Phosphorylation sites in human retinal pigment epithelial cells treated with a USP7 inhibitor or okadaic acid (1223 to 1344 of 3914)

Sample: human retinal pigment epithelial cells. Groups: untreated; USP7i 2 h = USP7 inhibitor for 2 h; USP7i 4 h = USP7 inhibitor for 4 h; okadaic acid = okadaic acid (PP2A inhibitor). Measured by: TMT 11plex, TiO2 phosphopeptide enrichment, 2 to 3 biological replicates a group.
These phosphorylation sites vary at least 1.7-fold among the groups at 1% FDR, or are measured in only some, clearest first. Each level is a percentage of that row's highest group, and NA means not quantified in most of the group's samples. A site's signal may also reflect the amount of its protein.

• MKRN2 S115, E3 ubiquitin-protein ligase makorin-2 [Q9H000]	untreated = 39, USP7i 2 h = 48, USP7i 4 h = 54, okadaic acid = 100
• PPFIBP1 S459, Liprin-beta-1 [Q86W92]	untreated = 19, USP7i 2 h = 21, USP7i 4 h = 47, okadaic acid = 100
• KIF3C S480, Kinesin-like protein KIF3C [O14782]	untreated = 33, USP7i 2 h = 38, USP7i 4 h = 38, okadaic acid = 100
• EIF4B S495, Eukaryotic translation initiation factor 4B [P23588]	untreated = 34, USP7i 2 h = 48, USP7i 4 h = 46, okadaic acid = 100
• MALT1 S218, Mucosa-associated lymphoid tissue lymphoma translocation protein 1 [Q9UDY8]	untreated = 31, USP7i 2 h = 36, USP7i 4 h = 35, okadaic acid = 100
• ANKLE2 S528, Ankyrin repeat and LEM domain-containing protein 2 [Q86XL3]	untreated = 38, USP7i 2 h = 79, USP7i 4 h = 100, okadaic acid = 97
• EPHA2 S899, Ephrin type-A receptor 2 [P29317]	untreated = 36, USP7i 2 h = 38, USP7i 4 h = 48, okadaic acid = 100
• MAP1B S1939, Microtubule-associated protein 1B [P46821]	untreated = 35, USP7i 2 h = 34, USP7i 4 h = 37, okadaic acid = 100
• RPS20 S93, Small ribosomal subunit protein uS10 [P60866]	untreated = 31, USP7i 2 h = 52, USP7i 4 h = 100, okadaic acid = 35
• XIAP T2, E3 ubiquitin-protein ligase XIAP [P98170]	untreated = 30, USP7i 2 h = 38, USP7i 4 h = 39, okadaic acid = 100
• HAUS8 S70, HAUS augmin-like complex subunit 8 [Q9BT25]	untreated = 33, USP7i 2 h = 63, USP7i 4 h = 83, okadaic acid = 100
• HNRNPA3 S350, Heterogeneous nuclear ribonucleoprotein A3 [P51991]	untreated = 31, USP7i 2 h = 56, USP7i 4 h = 86, okadaic acid = 100
• LARP4 S673, La-related protein 4 [Q71RC2]	untreated = 54, USP7i 2 h = 40, USP7i 4 h = 40, okadaic acid = 100
• BUB1 S511, Mitotic checkpoint serine/threonine-protein kinase BUB1 [O43683]	untreated = 30, USP7i 2 h = 40, USP7i 4 h = 35, okadaic acid = 100
• YAP1 S61, Transcriptional coactivator YAP1 [P46937]	untreated = 100, USP7i 2 h = 54, USP7i 4 h = 34, okadaic acid = 81
• MPZL1 S260, Myelin protein zero-like protein 1 [O95297]	untreated = 30, USP7i 2 h = 52, USP7i 4 h = 76, okadaic acid = 100
• ANLN S323, Anillin [Q9NQW6]	untreated = 38, USP7i 2 h = 73, USP7i 4 h = 100, okadaic acid = 31
• TP53BP2 S556, Apoptosis-stimulating of p53 protein 2 [Q13625]	untreated = 35, USP7i 2 h = 84, USP7i 4 h = 100, okadaic acid = 64
• AHNAK S3412, Neuroblast differentiation-associated protein AHNAK [Q09666]	untreated = 37, USP7i 2 h = 77, USP7i 4 h = 85, okadaic acid = 100
• ZFAND5 S72, AN1-type zinc finger protein 5 [O76080]	untreated = 43, USP7i 2 h = 33, USP7i 4 h = 32, okadaic acid = 100
• NELFA S363, Negative elongation factor A [Q9H3P2]	untreated = 38, USP7i 2 h = 87, USP7i 4 h = 79, okadaic acid = 100
• MAP4 S1000, Microtubule-associated protein 4 [P27816]	untreated = 38, USP7i 2 h = 34, USP7i 4 h = 37, okadaic acid = 100
• TRIP6 S92, Thyroid receptor-interacting protein 6 [Q15654]	untreated = 30, USP7i 2 h = 45, USP7i 4 h = 44, okadaic acid = 100
• BCLAF1 S525, Bcl-2-associated transcription factor 1 [Q9NYF8]	untreated = 19, USP7i 2 h = 37, USP7i 4 h = 100, okadaic acid = 31
• MRPL52 S118, Large ribosomal subunit protein mL52 [Q86TS9]	untreated = 28, USP7i 2 h = 48, USP7i 4 h = 100, okadaic acid = 28
• CLASRP S547, CLK4-associating serine/arginine rich protein [Q8N2M8]	untreated = 81, USP7i 2 h = 40, USP7i 4 h = 35, okadaic acid = 100
• AHNAK S135, Neuroblast differentiation-associated protein AHNAK [Q09666]	untreated = 42, USP7i 2 h = 41, USP7i 4 h = 53, okadaic acid = 100
• OPTN S513, Optineurin [Q96CV9]	untreated = 40, USP7i 2 h = 38, USP7i 4 h = 39, okadaic acid = 100
• CAVIN1 S365, Caveolae-associated protein 1 [Q6NZI2]	untreated = 100, USP7i 2 h = 63, USP7i 4 h = 45, okadaic acid = 35
• AKAP12 S248, A-kinase anchor protein 12 [Q02952]	untreated = 43, USP7i 2 h = 38, USP7i 4 h = 34, okadaic acid = 100
• LEMD2 T147, LEM domain-containing protein 2 [Q8NC56]	untreated = 100, USP7i 2 h = 47, USP7i 4 h = 33, okadaic acid = 29
• KLC2 S611, Kinesin light chain 2 [Q9H0B6]	untreated = 31, USP7i 2 h = 46, USP7i 4 h = 45, okadaic acid = 100
• MADD S1241, MAP kinase-activating death domain protein [Q8WXG6]	untreated = 29, USP7i 2 h = 61, USP7i 4 h = 100, okadaic acid = 86
• TNKS1BP1 S1073, 182 kDa tankyrase-1-binding protein [Q9C0C2]	untreated = 33, USP7i 2 h = 80, USP7i 4 h = 100, okadaic acid = 51
• DYNC1LI1 T513, Cytoplasmic dynein 1 light intermediate chain 1 [Q9Y6G9]	untreated = 43, USP7i 2 h = 98, USP7i 4 h = 97, okadaic acid = 100
• AHNAK2 S497, Protein AHNAK2 [Q8IVF2]	untreated = 36, USP7i 2 h = 46, USP7i 4 h = 100, okadaic acid = 100
• LMNA S426, Prelamin-A/C [P02545]	untreated = 33, USP7i 2 h = 44, USP7i 4 h = 58, okadaic acid = 100
• VIPAS39 T21, Spermatogenesis-defective protein 39 homolog [Q9H9C1]	untreated = 29, USP7i 2 h = 57, USP7i 4 h = 100, okadaic acid = 62
• PBK S110, Lymphokine-activated killer T-cell-originated protein kinase [Q96KB5]	untreated = 39, USP7i 2 h = 39, USP7i 4 h = 39, okadaic acid = 100
• SF3B1 T235, Splicing factor 3B subunit 1 [O75533]	untreated = 48, USP7i 2 h = 40, USP7i 4 h = 39, okadaic acid = 100
• CIC S1340, Protein capicua homolog [Q96RK0]	untreated = 100, USP7i 2 h = 73, USP7i 4 h = 64, okadaic acid = 35
• TNS3 S762, Tensin-3 [Q68CZ2]	untreated = 39, USP7i 2 h = 51, USP7i 4 h = 52, okadaic acid = 100
• AKAP13 S2709, A-kinase anchor protein 13 [Q12802]	untreated = 34, USP7i 2 h = 96, USP7i 4 h = 100, okadaic acid = 62
• RBMX/RBMXL1 S175, RNA-binding motif protein, X chromosome [P38159]	untreated = 36, USP7i 2 h = 46, USP7i 4 h = 43, okadaic acid = 100
• ARAF S269, Serine/threonine-protein kinase A-Raf [P10398]	untreated = 100, USP7i 2 h = 40, USP7i 4 h = 37, okadaic acid = 81
• SLC35C2 S335, Solute carrier family 35 member C2 [Q9NQQ7]	untreated = 100, USP7i 2 h = 38, USP7i 4 h = 45, okadaic acid = 74
• TRIP10 S298, Cdc42-interacting protein 4 [Q15642]	untreated = 100, USP7i 2 h = 64, USP7i 4 h = 51, okadaic acid = 36
• NMT1 S69, Glycylpeptide N-tetradecanoyltransferase 1 [P30419]	untreated = 42, USP7i 2 h = 44, USP7i 4 h = 44, okadaic acid = 100
• MCM3AP S425, Germinal-center associated nuclear protein [O60318]	untreated = 30, USP7i 2 h = 27, USP7i 4 h = 27, okadaic acid = 100
• TNKS1BP1 S1253, 182 kDa tankyrase-1-binding protein [Q9C0C2]	untreated = 37, USP7i 2 h = 27, USP7i 4 h = 33, okadaic acid = 100
• LUC7L2 S18, Putative RNA-binding protein Luc7-like 2 [Q9Y383]	untreated = 35, USP7i 2 h = 43, USP7i 4 h = 55, okadaic acid = 100
• CDK16/CDK17 S119, Cyclin-dependent kinase 16 [Q00536]	untreated = 38, USP7i 2 h = 47, USP7i 4 h = 45, okadaic acid = 100
• FLNC S2146, Filamin-C [Q14315]	untreated = 37, USP7i 2 h = 45, USP7i 4 h = 47, okadaic acid = 100
• PHF2 S905, Lysine-specific demethylase PHF2 [O75151]	untreated = 100, USP7i 2 h = 71, USP7i 4 h = 67, okadaic acid = 35
• TACC2 S2534, Transforming acidic coiled-coil-containing protein 2 [O95359]	untreated = 34, USP7i 2 h = 35, USP7i 4 h = 31, okadaic acid = 100
• NBN S347, Nibrin [O60934]	untreated = 37, USP7i 2 h = 60, USP7i 4 h = 72, okadaic acid = 100
• TBC1D10B S141, TBC1 domain family member 10B [Q4KMP7]	untreated = 35, USP7i 2 h = 53, USP7i 4 h = 60, okadaic acid = 100
• MAP1S S657, Microtubule-associated protein 1S [Q66K74]	untreated = 90, USP7i 2 h = 100, USP7i 4 h = 100, okadaic acid = 33
• RABEP1 S416, Rab GTPase-binding effector protein 1 [Q15276]	untreated = 40, USP7i 2 h = 35, USP7i 4 h = 42, okadaic acid = 100
• ASAP1 T1048, Arf-GAP with SH3 domain, ANK repeat and PH domain-containing protein 1 [Q9ULH1]	untreated = 34, USP7i 2 h = 94, USP7i 4 h = 100, okadaic acid = 99
• MAP1B S1512, Microtubule-associated protein 1B [P46821]	untreated = 39, USP7i 2 h = 64, USP7i 4 h = 74, okadaic acid = 100
• NCL S591, Nucleolin [P19338]	untreated = 100, USP7i 2 h = 29, USP7i 4 h = 22, okadaic acid = 30
• CDC42EP4 S344, Cdc42 effector protein 4 [Q9H3Q1]	untreated = 32, USP7i 2 h = 34, USP7i 4 h = 38, okadaic acid = 100
• BCLAF1 S757, Bcl-2-associated transcription factor 1 [Q9NYF8]	untreated = 100, USP7i 2 h = 47, USP7i 4 h = 45, okadaic acid = 31
• DBNL S141, Drebrin-like protein [Q9UJU6]	untreated = 29, USP7i 2 h = 33, USP7i 4 h = 48, okadaic acid = 100
• ATXN2L S391, Ataxin-2-like protein [Q8WWM7]	untreated = 38, USP7i 2 h = 33, USP7i 4 h = 35, okadaic acid = 100
• MAPK3 T202, Mitogen-activated protein kinase 3 [P27361]	untreated = 27, USP7i 2 h = 49, USP7i 4 h = 33, okadaic acid = 100
• SH3KBP1 S587, SH3 domain-containing kinase-binding protein 1 [Q96B97]	untreated = 32, USP7i 2 h = 62, USP7i 4 h = 100, okadaic acid = 92
• MBD3 S56, Methyl-CpG-binding domain protein 3 [O95983]	untreated = 32, USP7i 2 h = 48, USP7i 4 h = 76, okadaic acid = 100
• PRRC2C S30, Protein PRRC2C [Q9Y520]	untreated = 29, USP7i 2 h = 48, USP7i 4 h = 100, okadaic acid = 56
• HNRNPA3 S116, Heterogeneous nuclear ribonucleoprotein A3 [P51991]	untreated = 35, USP7i 2 h = 57, USP7i 4 h = 85, okadaic acid = 100
• CD2AP S224, CD2-associated protein [Q9Y5K6]	untreated = 23, USP7i 2 h = 45, USP7i 4 h = 72, okadaic acid = 100
• MDH2 S18, Malate dehydrogenase, mitochondrial [P40926]	untreated = 34, USP7i 2 h = 36, USP7i 4 h = 100, okadaic acid = 31
• VIM S42, Vimentin [P08670]	untreated = 31, USP7i 2 h = 47, USP7i 4 h = 52, okadaic acid = 100
• BTF3 S173, Transcription factor BTF3 [P20290]	untreated = 34, USP7i 2 h = 46, USP7i 4 h = 45, okadaic acid = 100
• PPP1R18 S530, Phostensin [Q6NYC8]	untreated = 100, USP7i 2 h = 42, USP7i 4 h = 33, okadaic acid = 66
• KHSRP T100, Far upstream element-binding protein 2 [Q92945]	untreated = 39, USP7i 2 h = 37, USP7i 4 h = 31, okadaic acid = 100
• VAPA S166, Vesicle-associated membrane protein-associated protein A [Q9P0L0]	untreated = 32, USP7i 2 h = 35, USP7i 4 h = 49, okadaic acid = 100
• TFRC S34, Transferrin receptor protein 1 [P02786]	untreated = 48, USP7i 2 h = 39, USP7i 4 h = 38, okadaic acid = 100
• ITPRID2 S153 and/or S156, Protein ITPRID2 [P28290]	untreated = 100, USP7i 2 h = 60, USP7i 4 h = 100, okadaic acid = 35
• PTDSS2 S16, Phosphatidylserine synthase 2 [Q9BVG9]	untreated = 100, USP7i 2 h = 47, USP7i 4 h = 43, okadaic acid = 71
• CLASP2 S364, CLIP-associating protein 2 [O75122]	untreated = 40, USP7i 2 h = 43, USP7i 4 h = 44, okadaic acid = 100
• DSP S1127, Desmoplakin [P15924]	untreated = 30, USP7i 2 h = 84, USP7i 4 h = 100, okadaic acid = 28
• NUDCD2 S142, NudC domain-containing protein 2 [Q8WVJ2]	untreated = 34, USP7i 2 h = 34, USP7i 4 h = 33, okadaic acid = 100
• ATP1A1 S40, Sodium/potassium-transporting ATPase subunit alpha-1 [P05023]	untreated = 46, USP7i 2 h = 69, USP7i 4 h = 100, okadaic acid = 37
• PALM2AKAP2 S933, PALM2-AKAP2 fusion protein [Q9Y2D5]	untreated = 34, USP7i 2 h = 32, USP7i 4 h = 33, okadaic acid = 100
• HMGA1/HMGA2 S64, High mobility group protein HMG-I/HMG-Y [P17096]	untreated = 36, USP7i 2 h = 98, USP7i 4 h = 100, okadaic acid = 79
• CBX5 S110, Chromobox protein homolog 5 [P45973]	untreated = 37, USP7i 2 h = 70, USP7i 4 h = 64, okadaic acid = 100
• EIF4B S192, Eukaryotic translation initiation factor 4B [P23588]	untreated = 42, USP7i 2 h = 40, USP7i 4 h = 29, okadaic acid = 100
• AKAP11 S422, A-kinase anchor protein 11 [Q9UKA4]	untreated = 40, USP7i 2 h = 46, USP7i 4 h = 52, okadaic acid = 100
• ARFIP1 S132, Arfaptin-1 [P53367]	untreated = 32, USP7i 2 h = 43, USP7i 4 h = 45, okadaic acid = 100
• TRRAP S2051, Transformation/transcription domain-associated protein [Q9Y4A5]	untreated = 44, USP7i 2 h = 85, USP7i 4 h = 90, okadaic acid = 100
• RABL3 S110, Rab-like protein 3 [Q5HYI8]	untreated = 45, USP7i 2 h = 90, USP7i 4 h = 100, okadaic acid = 31
• JUN T62, Transcription factor Jun [P05412]	untreated = 38, USP7i 2 h = 35, USP7i 4 h = 33, okadaic acid = 100
• RBM15 S686, RNA-binding protein 15 [Q96T37]	untreated = 39, USP7i 2 h = 39, USP7i 4 h = 50, okadaic acid = 100
• ARHGEF11 S17, Rho guanine nucleotide exchange factor 11 [O15085]	untreated = 40, USP7i 2 h = 44, USP7i 4 h = 56, okadaic acid = 100
• KIFC1 S71, Kinesin-like protein KIFC1 [Q9BW19]	untreated = 44, USP7i 2 h = 39, USP7i 4 h = 49, okadaic acid = 100
• PRP4K S379 and/or S383, Serine/threonine-protein kinase PRP4 homolog [Q13523]	untreated = 100, USP7i 2 h = 64, USP7i 4 h = 52, okadaic acid = 39
• MTDH S298, Protein LYRIC [Q86UE4]	untreated = 38, USP7i 2 h = 100, USP7i 4 h = 87, okadaic acid = 100
• TP53BP1 S566, TP53-binding protein 1 [Q12888]	untreated = 27, USP7i 2 h = 26, USP7i 4 h = 31, okadaic acid = 100
• PARP4 S1507, Protein mono-ADP-ribosyltransferase PARP4 [Q9UKK3]	untreated = 100, USP7i 2 h = 30, USP7i 4 h = 31, okadaic acid = 88
• JUN S58, Transcription factor Jun [P05412]	untreated = 35, USP7i 2 h = 33, USP7i 4 h = 33, okadaic acid = 100
• AARSD1 S174, Alanyl-tRNA editing protein Aarsd1 [Q9BTE6]	untreated = 45, USP7i 2 h = 98, USP7i 4 h = 100, okadaic acid = 43
• PALM2AKAP2 S555, PALM2-AKAP2 fusion protein [Q9Y2D5]	untreated = 35, USP7i 2 h = 35, USP7i 4 h = 29, okadaic acid = 100
• ZC3H13 S1230 and/or S1232, Zinc finger CCCH domain-containing protein 13 [Q5T200]	untreated = 71, USP7i 2 h = 40, USP7i 4 h = 29, okadaic acid = 100
• ASPM S170, Abnormal spindle-like microcephaly-associated protein [Q8IZT6]	untreated = 42, USP7i 2 h = 72, USP7i 4 h = 100, okadaic acid = 89
• CCT2 S60, T-complex protein 1 subunit beta [P78371]	untreated = 35, USP7i 2 h = 31, USP7i 4 h = 36, okadaic acid = 100
• PPP2R3A S181, Serine/threonine-protein phosphatase 2A regulatory subunit B'' subunit alpha [Q06190]	untreated = 80, USP7i 2 h = 97, USP7i 4 h = 100, okadaic acid = 36
• DOCK7 S1432, Dedicator of cytokinesis protein 7 [Q96N67]	untreated = 39, USP7i 2 h = 47, USP7i 4 h = 51, okadaic acid = 100
• ALYREF S94, THO complex subunit 4 [Q86V81]	untreated = 100, USP7i 2 h = 32, USP7i 4 h = 35, okadaic acid = 35
• EIF3J S127, Eukaryotic translation initiation factor 3 subunit J [O75822]	untreated = 37, USP7i 2 h = 40, USP7i 4 h = 53, okadaic acid = 100
• FNBP4 T517, Formin-binding protein 4 [Q8N3X1]	untreated = 36, USP7i 2 h = 78, USP7i 4 h = 100, okadaic acid = 55
• PSME3IP1 S167, PSME3-interacting protein [Q9GZU8]	untreated = 26, USP7i 2 h = 47, USP7i 4 h = 64, okadaic acid = 100
• PRKRA S22, Interferon-inducible double-stranded RNA-dependent protein kinase activator A [O75569]	untreated = 31, USP7i 2 h = 42, USP7i 4 h = 63, okadaic acid = 100
• DSTN S24, Destrin [P60981]	untreated = 37, USP7i 2 h = 98, USP7i 4 h = 100, okadaic acid = 42
• AKAP12 S290, A-kinase anchor protein 12 [Q02952]	untreated = 34, USP7i 2 h = 75, USP7i 4 h = 67, okadaic acid = 100
• ACO1 S708, Cytoplasmic aconitate hydratase [P21399]	untreated = 40, USP7i 2 h = 32, USP7i 4 h = 42, okadaic acid = 100
• GTF2E2 S28, Transcription initiation factor IIE subunit beta [P29084]	untreated = 34, USP7i 2 h = 37, USP7i 4 h = 29, okadaic acid = 100
• SEC23IP S636, SEC23-interacting protein [Q9Y6Y8]	untreated = 52, USP7i 2 h = 28, USP7i 4 h = 27, okadaic acid = 100
• EIF4B S207, Eukaryotic translation initiation factor 4B [P23588]	untreated = 41, USP7i 2 h = 64, USP7i 4 h = 73, okadaic acid = 100
• ANLN S225, Anillin [Q9NQW6]	untreated = 39, USP7i 2 h = 41, USP7i 4 h = 51, okadaic acid = 100
• SRP19 S128, Signal recognition particle 19 kDa protein [P09132]	untreated = 37, USP7i 2 h = 36, USP7i 4 h = 34, okadaic acid = 100